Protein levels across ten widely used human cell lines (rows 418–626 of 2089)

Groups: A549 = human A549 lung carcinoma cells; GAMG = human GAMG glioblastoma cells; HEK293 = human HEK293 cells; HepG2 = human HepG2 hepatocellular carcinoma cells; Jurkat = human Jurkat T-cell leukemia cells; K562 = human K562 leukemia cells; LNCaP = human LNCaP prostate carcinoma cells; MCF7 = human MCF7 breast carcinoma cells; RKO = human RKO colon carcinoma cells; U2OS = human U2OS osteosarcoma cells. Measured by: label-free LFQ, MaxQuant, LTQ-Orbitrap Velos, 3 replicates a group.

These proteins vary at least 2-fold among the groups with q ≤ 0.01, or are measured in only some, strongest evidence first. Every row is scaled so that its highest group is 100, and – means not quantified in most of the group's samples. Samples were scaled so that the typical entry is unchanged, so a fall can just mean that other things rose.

gene	protein	A549	GAMG	HEK293	HepG2	Jurkat	K562	LNCaP	MCF7	RKO	U2OS
SCCPDH	Saccharopine dehydrogenase-like oxidoreductase	83	32	5	62	100	54	90	2	24	17
CTSZ	Cathepsin Z	40	3	9	<1	–	21	100	–	23	94
GAMT	Guanidinoacetate N-methyltransferase	21	5	40	100	82	41	96	3	16	16
PALS1	Protein PALS1	64	100	24	10	1	6	30	64	6	37
ECE1	Endothelin-converting enzyme 1	19	100	6	8	3	3	2	13	1	29
NUCB1	Nucleobindin-1	100	55	23	63	1	23	8	15	15	22
CAB39L	Calcium-binding protein 39-like	1	2	1	1	1	3	100	3	3	2
BAX	Apoptosis regulator BAX	42	53	43	48	<1	6	39	25	27	100
RTKN	Rhotekin	2	3	23	29	1	3	15	100	53	6
HPRT1	Hypoxanthine-guanine phosphoribosyltransferase	83	100	89	68	79	24	2	85	93	33
ERGIC1	Endoplasmic reticulum-Golgi intermediate compartment protein 1	51	23	3	23	58	5	100	25	13	9
GNG2	Guanine nucleotide-binding protein G(I)/G(S)/G(O) subunit gamma-2	–	3	<1	<1	100	–	–	–	–	–
WFS1	Wolframin	6	100	2	61	2	<1	19	8	<1	27
ABCB6	ATP-binding cassette sub-family B member 6	37	2	17	5	6	51	100	9	21	2
ACSF2	Medium-chain acyl-CoA ligase ACSF2, mitochondrial	14	19	12	100	57	<1	25	51	4	17
AK4	Adenylate kinase 4, mitochondrial	3	37	10	61	1	8	100	11	39	13
PPIC	Peptidyl-prolyl cis-trans isomerase C	5	49	2	3	1	–	6	100	6	37
CD2	T-cell surface antigen CD2	–	–	–	–	100	–	<1	–	–	–
UGCG	Ceramide glucosyltransferase	–	100	<1	1	2	2	–	3	4	2
GCAT	2-amino-3-ketobutyrate coenzyme A ligase, mitochondrial	<1	19	10	3	83	46	75	3	100	6
IKZF1	DNA-binding protein Ikaros	–	–	<1	–	100	2	–	<1	1	–
MZB1	Marginal zone B- and B1-cell-specific protein	<1	<1	<1	1	100	2	<1	<1	<1	<1
ARID1A	AT-rich interactive domain-containing protein 1A	34	36	54	40	100	62	25	34	<1	44
AR	Androgen receptor	–	<1	–	–	–	–	100	<1	–	<1
PPP1R18	Phostensin	18	58	<1	2	7	13	–	5	30	100
TPBG	Trophoblast glycoprotein	9	14	2	<1	–	<1	<1	100	1	6
DOCK8	Dedicator of cytokinesis protein 8	–	<1	<1	<1	–	100	2	<1	<1	<1
IL6ST	Interleukin-6 receptor subunit beta	13	100	1	4	–	–	–	1	1	2
PGM2L1	Glucose 1,6-bisphosphate synthase	100	42	49	26	39	2	5	5	30	39
OTUB1	Ubiquitin thioesterase OTUB1	65	65	55	100	<1	50	49	69	88	28
KEAP1	Kelch-like ECH-associated protein 1	1	4	20	1	2	100	1	9	4	7
SQSTM1	Sequestosome-1	87	100	18	32	2	27	43	27	68	31
PLXNB2	Plexin-B2	50	66	40	38	6	4	100	30	5	85
NUP210	Nuclear pore membrane glycoprotein 210	31	2	20	42	100	61	98	57	47	6
PRKACB	cAMP-dependent protein kinase catalytic subunit beta	26	100	16	2	71	2	99	<1	2	5
VAV3	Guanine nucleotide exchange factor VAV3	–	<1	3	1	100	1	<1	<1	2	2
ERCC6L	DNA excision repair protein ERCC-6-like	100	35	85	5	37	52	2	28	20	56
TPD52	Tumor protein D52	33	18	10	17	56	<1	69	33	100	34
GNA13	Guanine nucleotide-binding protein subunit alpha-13	35	62	21	82	55	22	2	60	32	100
SYNJ2	Synaptojanin-2	4	100	11	6	4	5	<1	1	3	10
RAB2B	Ras-related protein Rab-2B	<1	8	57	93	98	8	100	14	12	6
APOBEC3B	DNA dC->dU-editing enzyme APOBEC-3B	27	50	2	2	3	65	2	1	4	100
GALNT7	N-acetylgalactosaminyltransferase 7	38	64	7	3	9	12	100	26	7	12
TK1	Thymidine kinase, cytosolic	90	17	27	9	22	100	<1	79	5	96
TNS1	Tensin-1	2	<1	<1	<1	–	–	<1	1	6	100
ZFC3H1	Zinc finger C3H1 domain-containing protein	4	3	36	2	27	100	<1	4	5	7
CASK	Peripheral plasma membrane protein CASK	27	68	26	76	8	2	100	35	9	38
MYG1	MYG1 exonuclease	61	44	28	73	44	<1	47	100	40	65
TSPO	Translocator protein	29	18	2	2	<1	–	100	55	22	32
DOCK11	Dedicator of cytokinesis protein 11	2	8	88	3	99	100	4	3	5	4
PLGRKT	Plasminogen receptor (KT)	7	16	3	4	27	<1	100	6	18	21
FDFT1	Squalene synthase	24	69	7	32	100	18	7	22	2	10
BARGIN	Bargin	2	6	38	100	43	31	38	49	46	52
NF2	Merlin	55	57	23	6	11	3	16	16	12	100
ACSF3	Malonate--CoA ligase ACSF3, mitochondrial	19	7	5	28	100	2	20	18	5	2
ZMYM3	Zinc finger MYM-type protein 3	72	42	86	62	68	38	<1	100	18	63
LEF1	Lymphoid enhancer-binding factor 1	2	–	<1	–	100	–	<1	<1	–	1
PRXL2A	Peroxiredoxin-like 2A	15	3	13	100	24	2	4	28	13	<1
TM7SF2	Delta(14)-sterol reductase TM7SF2	3	3	6	49	23	–	100	31	4	1
SWAP70	Switch-associated protein 70	39	100	33	47	32	1	23	10	40	40
MYO1B	Unconventional myosin-Ib	100	51	32	60	29	3	8	42	25	71
CD9	CD9 antigen	15	83	5	1	2	<1	100	59	28	45
GNAQ	Guanine nucleotide-binding protein G(q) subunit alpha	15	31	13	10	100	6	4	12	7	<1
NUDT11	Diphosphoinositol polyphosphate phosphohydrolase 3-beta	<1	3	30	–	29	–	–	–	–	100
ITGA6	Integrin alpha-6	100	26	7	47	3	4	53	3	5	19
CDC45	Cell division control protein 45 homolog	7	4	57	4	12	100	4	36	6	41
KIF22	Kinesin-like protein KIF22	28	7	23	6	35	100	2	39	5	37
SCRN1	Secernin-1	28	58	32	85	9	2	3	23	5	100
ATL3	Atlastin-3	71	100	9	2	67	56	65	48	27	49
HDDC3	Guanosine-3',5'-bis(diphosphate) 3'-pyrophosphohydrolase MESH1	14	1	12	21	10	6	100	14	8	18
GNAI2	Guanine nucleotide-binding protein G(i) subunit alpha-2	11	100	15	10	49	13	3	9	8	12
CTSH	Pro-cathepsin H	<1	4	3	61	–	47	100	<1	2	<1
SERPINB6	Serpin B6	40	100	24	49	2	57	97	50	47	20
TCIRG1	V-type proton ATPase 116 kDa subunit a 3	36	100	1	12	4	<1	10	3	5	12
DHFR	Dihydrofolate reductase	64	31	100	3	8	95	5	85	4	42
SYNE2	Nesprin-2	41	32	58	22	100	4	48	69	16	34
GPX4	Phospholipid hydroperoxide glutathione peroxidase GPX4	8	22	67	20	100	24	82	49	3	65
PDCD4	Programmed cell death protein 4	2	16	40	12	100	28	87	5	18	18
DPP7	Dipeptidyl peptidase 2	4	<1	<1	2	6	4	100	7	5	3
MSN	Moesin	66	100	20	9	85	57	12	6	3	42
CDK1	Cyclin-dependent kinase 1	100	23	69	9	83	98	4	54	19	100
SYTL2	Synaptotagmin-like protein 2	<1	2	–	4	1	4	–	100	–	1
ANLN	Anillin	17	13	2	2	3	15	1	6	1	100
RNASET2	Ribonuclease T2	1	5	13	59	8	27	100	14	4	2
PTPRJ	Receptor-type tyrosine-protein phosphatase eta	100	41	1	2	<1	2	2	4	1	3
QNG1	Queuosine 5'-phosphate N-glycosylase/hydrolase	25	2	8	100	10	12	30	39	63	20
USP32	Ubiquitin carboxyl-terminal hydrolase 32	4	6	3	7	11	17	2	100	8	23
LAMB2	Laminin subunit beta-2	4	73	5	42	2	2	100	4	6	22
LIMD1	LIM domain-containing protein 1	35	100	43	1	5	11	21	8	6	6
MPRIP	Myosin phosphatase Rho-interacting protein	100	41	14	8	4	9	21	16	4	50
CBLB	E3 ubiquitin-protein ligase CBL-B	<1	5	1	5	–	–	1	2	100	2
CD63	CD63 antigen	9	67	3	9	1	10	20	16	100	16
LRP1	Prolow-density lipoprotein receptor-related protein 1	7	39	4	16	10	<1	12	4	4	100
FADS1	Acyl-CoA (8-3)-desaturase	100	34	26	8	14	57	24	3	<1	15
UHRF1	E3 ubiquitin-protein ligase UHRF1	54	17	100	14	62	56	3	64	23	47
LIMA1	LIM domain and actin-binding protein 1	3	100	11	8	2	3	12	10	12	45
RRBP1	Ribosome-binding protein 1	34	85	12	100	5	6	24	17	8	27
PDLIM7	PDZ and LIM domain protein 7	56	100	15	10	21	29	2	31	31	79
GRK3	G protein-coupled receptor kinase 3	–	–	1	1	100	2	<1	3	–	3
CNTNAP1	Contactin-associated protein 1	2	100	2	4	3	2	2	2	13	13
CGAS	Cyclic GMP-AMP synthase	2	7	2	<1	3	2	2	60	100	5
SEC11C	Signal peptidase complex catalytic subunit SEC11C	4	1	1	37	56	9	100	26	99	33
ITGA1	Integrin alpha-1	4	22	11	100	5	1	<1	1	4	3
GSTT2	Glutathione S-transferase theta-2	–	74	5	1	–	–	100	–	64	10
RFTN1	Raftlin	9	82	11	14	20	5	1	17	3	100
TJP1	Tight junction protein 1	100	84	38	34	4	45	76	27	34	77
ASGR2	Asialoglycoprotein receptor 2	<1	2	–	100	–	–	–	<1	–	–
RADX	RPA-related protein RADX	–	2	100	<1	2	<1	<1	<1	4	2
UGT2B17/UGT2B15	UDP-glucuronosyltransferase 2B17	1	2	1	59	–	2	100	<1	5	2
JAK1	Tyrosine-protein kinase JAK1	54	100	9	14	22	2	1	5	11	14
CRIP2	Cysteine-rich protein 2	100	30	9	15	11	2	10	78	1	62
ABHD11	sn-1-specific diacylglycerol lipase ABHD11	5	23	2	3	2	1	100	66	18	2
TRAM2	Translocating chain-associated membrane protein 2	20	100	<1	98	10	9	3	9	6	41
WLS	Protein wntless homolog	7	100	31	–	–	1	3	1	6	12
ITGB5	Integrin beta-5	100	32	1	9	8	3	9	74	4	42
ITPR3	Inositol 1,4,5-trisphosphate-gated calcium channel ITPR3	38	53	16	11	10	7	13	21	100	2
GPC3	Glypican-3	–	<1	<1	100	<1	–	–	–	<1	–
ECH1	Delta(3,5)-Delta(2,4)-dienoyl-CoA isomerase, mitochondrial	53	11	8	50	44	10	100	14	8	4
CTNNA1	Catenin alpha-1	100	86	18	20	8	10	90	76	7	41
BCL11B	B-cell lymphoma/leukemia 11B	–	<1	<1	1	100	–	–	3	4	<1
KANK2	KN motif and ankyrin repeat domain-containing protein 2	30	100	6	3	3	<1	2	7	4	10
MARCKS	Myristoylated alanine-rich C-kinase substrate	51	100	70	53	1	5	41	2	10	–
AUH	Methylglutaconyl-CoA hydratase, mitochondrial	1	6	8	12	2	2	100	4	10	3
ALAD	Delta-aminolevulinic acid dehydratase	3	26	17	100	68	2	22	72	9	37
H6PD	GDH/6PGL endoplasmic bifunctional protein	7	100	7	50	37	–	97	6	4	3
FNBP1	Formin-binding protein 1	3	29	3	2	100	<1	2	22	2	2
PHLDB1	Pleckstrin homology-like domain family B member 1	1	27	7	2	4	7	6	2	8	100
CASP4	Caspase-4	<1	12	–	5	–	–	1	–	100	1
LRATD2	Protein LRATD2	2	10	20	7	5	–	48	100	3	10
FOXA1	Hepatocyte nuclear factor 3-alpha	–	–	<1	–	–	4	100	12	–	–
NUDT1	Oxidized purine nucleoside triphosphate hydrolase	8	21	10	2	100	6	5	35	23	76
PC	Pyruvate carboxylase, mitochondrial	36	33	14	100	20	15	59	33	3	10
ASL	Argininosuccinate lyase	3	43	5	100	4	53	37	48	40	59
ITPR2	Inositol 1,4,5-trisphosphate-gated calcium channel ITPR2	3	17	16	100	28	2	2	12	6	2
LAMB3	Laminin subunit beta-3	–	–	<1	–	–	–	6	25	100	50
OCIAD2	OCIA domain-containing protein 2	52	100	20	1	37	7	46	25	31	49
DPYSL2	Dihydropyrimidinase-related protein 2	100	77	24	56	70	4	8	12	10	20
DMAC2L	ATP synthase subunit s, mitochondrial	2	3	3	43	8	<1	100	2	1	4
IQGAP3	Ras GTPase-activating-like protein IQGAP3	28	18	16	2	3	8	2	51	7	100
HLTF	Helicase-like transcription factor	69	41	48	7	100	42	57	51	2	30
NAGLU	Alpha-N-acetylglucosaminidase	2	14	3	40	3	2	100	35	3	2
SPTBN2	Spectrin beta chain, non-erythrocytic 2	5	4	17	4	18	5	100	84	14	3
ENAH	Protein enabled homolog	100	44	76	14	5	2	24	12	4	91
AFDN	Afadin	40	40	42	100	10	65	1	8	14	23
AP1M2	AP-1 complex subunit mu-2	3	6	2	–	8	11	89	100	2	3
EML1	Echinoderm microtubule-associated protein-like 1	22	100	18	3	<1	3	4	4	1	4
FAM107B	Protein FAM107B	100	9	16	5	13	–	2	<1	4	83
ARHGEF17	Rho guanine nucleotide exchange factor 17	5	51	3	3	5	–	54	9	6	100
G6PD	Glucose-6-phosphate 1-dehydrogenase	100	37	5	27	21	13	6	51	6	26
SDC2	Syndecan-2	1	75	4	100	–	–	9	–	10	29
SELENOH	Selenoprotein H	1	2	14	–	100	14	76	6	10	6
HDHD3	Haloacid dehalogenase-like hydrolase domain-containing protein 3	20	18	27	56	42	14	100	34	73	2
ERMP1	Endoplasmic reticulum metallopeptidase 1	68	47	8	74	10	22	53	100	6	12
MFGE8	Lactadherin	4	100	<1	1	72	6	2	1	–	7
OSGEPL1	tRNA N6-adenosine threonylcarbamoyltransferase, mitochondrial	1	2	2	11	2	–	100	1	8	20
PCK2	Phosphoenolpyruvate carboxykinase [GTP], mitochondrial	4	4	5	56	5	7	100	11	5	7
SGSH	N-sulphoglucosamine sulphohydrolase	2	25	18	100	3	–	58	17	6	4
MCM4	DNA replication licensing factor MCM4	56	26	70	7	100	90	18	85	41	58
LRBA	Lipopolysaccharide-responsive and beige-like anchor protein	28	8	16	48	34	28	100	24	37	4
PRKAR2B	cAMP-dependent protein kinase type II-beta regulatory subunit	1	17	9	2	10	100	41	10	2	4
RIPK2	Receptor-interacting serine/threonine-protein kinase 2	2	3	2	1	1	6	4	8	100	7
IFI30	Gamma-interferon-inducible lysosomal thiol reductase	–	17	3	66	11	–	–	100	17	<1
NEU1	Sialidase-1	3	100	3	83	2	9	3	6	9	21
OSMR	Oncostatin-M-specific receptor subunit beta	11	100	<1	9	2	1	<1	–	7	9
EPDR1	Mammalian ependymin-related protein 1	48	86	17	100	64	1	–	3	–	52
PRCP	Lysosomal Pro-X carboxypeptidase	2	44	26	100	6	45	7	2	15	20
CBR1	Carbonyl reductase [NADPH] 1	74	87	78	59	4	19	24	55	100	29
GIMAP7	GTPase IMAP family member 7	–	–	–	–	100	<1	–	–	–	–
CAMK1	Calcium/calmodulin-dependent protein kinase type 1	5	4	100	32	2	9	10	4	95	27
MCCC2	Methylcrotonoyl-CoA carboxylase beta chain, mitochondrial	66	39	32	100	14	79	3	74	46	21
EPB41L2	Band 4.1-like protein 2	55	47	30	43	19	34	4	5	30	100
EPHB2	Ephrin type-B receptor 2	27	100	2	1	3	1	4	2	4	21
ENO2	Gamma-enolase	26	35	14	23	100	4	28	4	36	12
FYB1	FYN-binding protein 1	–	<1	–	–	100	–	–	–	<1	–
WDHD1	WD repeat and HMG-box DNA-binding protein 1	60	19	58	4	74	50	7	100	55	25
PTER	N-acetyltaurine hydrolase	3	<1	26	5	19	25	30	2	100	8
ATP2B1	Plasma membrane calcium-transporting ATPase 1	92	16	33	51	3	18	100	23	6	14
EML4	Echinoderm microtubule-associated protein-like 4	9	7	12	100	4	8	3	7	7	13
ABR	Active breakpoint cluster region-related protein	100	64	9	11	28	2	32	31	15	13
PYCR1	Pyrroline-5-carboxylate reductase 1, mitochondrial	6	7	4	32	10	16	100	26	15	13
BAIAP2	BAR/IMD domain-containing adapter protein 2	16	79	41	37	4	81	48	47	9	100
FTL	Ferritin light chain	8	5	5	100	12	10	13	1	34	6
ACAD8	Isobutyryl-CoA dehydrogenase, mitochondrial	1	17	6	27	51	3	100	7	32	4
ETFDH	Electron transfer flavoprotein-ubiquinone oxidoreductase, mitochondrial	2	10	9	18	17	14	100	17	23	5
UGT8	2-hydroxyacylsphingosine 1-beta-galactosyltransferase	<1	–	13	–	–	6	1	1	100	5
KPNA2	Importin subunit alpha-1	78	15	43	51	29	100	4	57	8	90
HIP1	Huntingtin-interacting protein 1	100	43	8	2	2	10	13	39	18	22
COQ8A	Atypical kinase COQ8A, mitochondrial	2	2	66	82	7	21	100	12	23	3
HACD2	Very-long-chain (3R)-3-hydroxyacyl-CoA dehydratase 2	39	74	4	100	9	<1	30	23	5	6
PDF	Peptide deformylase, mitochondrial	8	2	8	100	7	28	46	24	9	2
PRKAB2	5'-AMP-activated protein kinase subunit beta-2	5	49	38	58	3	2	11	11	24	100
RRM1	Ribonucleoside-diphosphate reductase large subunit	100	15	73	6	76	97	30	97	31	76
CAP2	Adenylyl cyclase-associated protein 2	40	100	11	23	4	4	7	37	34	55
CTU2	Cytoplasmic tRNA 2-thiolation protein 2	17	8	29	2	4	100	6	65	69	55
CFL2	Cofilin-2	38	100	40	86	2	4	11	12	34	36
NDC80	Kinetochore protein NDC80 homolog	5	54	73	2	32	47	3	11	2	100
EXOC6B	Exocyst complex component 6B	28	98	100	83	76	2	17	69	22	71
OCLN	Occludin	11	100	22	19	1	2	27	55	7	33
HSD17B8	(3R)-3-hydroxyacyl-CoA dehydrogenase	4	2	2	6	6	–	100	–	1	2
EPHX1	Epoxide hydrolase 1	100	25	16	84	6	9	60	10	5	15
GDF15	Growth/differentiation factor 15	1	–	2	15	1	2	100	2	2	4
NME3	Nucleoside diphosphate kinase 3	10	7	8	3	<1	3	100	12	8	7
SERPINE1	Plasminogen activator inhibitor 1	2	28	1	5	–	–	2	2	100	4
MAP7	Ensconsin	57	8	4	5	2	13	23	100	4	9
MYO5A	Unconventional myosin-Va	67	82	40	13	36	4	23	100	90	46
GIMAP5	GTPase IMAP family member 5	–	<1	–	–	100	–	–	2	–	–
PCCA	Propionyl-CoA carboxylase alpha chain, mitochondrial	17	6	9	41	16	10	100	6	3	11
RNASEH2B	Ribonuclease H2 subunit B	7	4	23	4	100	29	20	9	29	22
GDPD1	Lysophospholipase D GDPD1	3	2	11	47	3	13	100	3	28	3